# Protein levels in Thalassiosira pseudonana CCMP1335 grown under separated pCO2 and pH conditions

The marine diatom Thalassiosira pseudonana was grown in pH-stat cultures under three regimes: low pCO2 with high pH, high pCO2 with low pH, and low pCO2 with low pH. Pairing the conditions this way separates responses to CO2 limitation from responses to pH. Under low CO2, diatoms induce a carbon concentrating mechanism, which uses bicarbonate transporters and carbonic anhydrases to raise CO2 around Rubisco in the pyrenoid. The study asks whether this mechanism also includes biochemical steps such as a malate/oxaloacetate shuttle.

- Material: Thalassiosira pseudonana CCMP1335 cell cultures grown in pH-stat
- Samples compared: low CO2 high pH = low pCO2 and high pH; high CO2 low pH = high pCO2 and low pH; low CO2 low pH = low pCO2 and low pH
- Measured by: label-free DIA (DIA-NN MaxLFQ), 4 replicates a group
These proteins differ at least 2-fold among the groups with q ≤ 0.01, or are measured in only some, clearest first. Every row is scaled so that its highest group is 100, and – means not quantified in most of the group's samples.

gene	protein_name	low CO2 high pH	high CO2 low pH	low CO2 low pH
THAPSDRAFT_bd938	Solute-binding protein family 5 domain-containing protein	50	2	100
THAPSDRAFT_25840	Uncharacterized protein	96	10	100
THAPSDRAFT_14555	CobW C-terminal domain-containing protein	68	6	100
THAPSDRAFT_bd1766	Limiting CO2-inducible protein B/C beta carbonyic anhydrase domain-containing protein	100	17	100
HSF2	HSF-type DNA-binding domain-containing protein	100	21	96
THAPSDRAFT_4820	Uncharacterized protein	90	32	100
THAPSDRAFT_5647	Uncharacterized protein	28	100	31
AMT2	Ammonium transporter	17	100	26
deltaCA	Delta carbonic anhydrase	100	18	88
THAPSDRAFT_11101	Uncharacterized protein	31	100	31
THAPSDRAFT_21059	Diatom pyrenoid component 2 domain-containing protein	91	31	100
THAPSDRAFT_262849	Chromate transporter	96	35	100
THAPSDRAFT_4819	Uncharacterized protein	86	41	100
THAPSDRAFT_bd672	Limiting CO2-inducible protein B/C beta carbonyic anhydrase domain-containing protein	92	40	100
THAPSDRAFT_20827	Membrane transporter protein	100	32	91
THAPSDRAFT_2063	SET domain-containing protein	42	100	56
THAPSDRAFT_11897	Uncharacterized protein	100	17	75
THAPSDRAFT_269699	Uncharacterized protein	100	33	74
THAPSDRAFT_22291	UVR domain-containing protein	53	100	38
THAPSDRAFT_24465	Uncharacterized protein	45	62	100
THAPSDRAFT_25159	Uncharacterized protein	48	100	45
THAPSDRAFT_261966	Sulfide:quinone oxidoreductase	47	100	76

The two low-CO2 groups share their peaks, regardless of pH: two LCIB/C-family beta carbonic anhydrases, a delta carbonic anhydrase and a diatom pyrenoid component 2 domain protein are all well below their maximum at high CO2. This points to CO2 supply, not pH, as the driver of these carbon concentrating proteins. The ammonium transporter AMT2 follows the reverse pattern and is highest under high CO2 with low pH.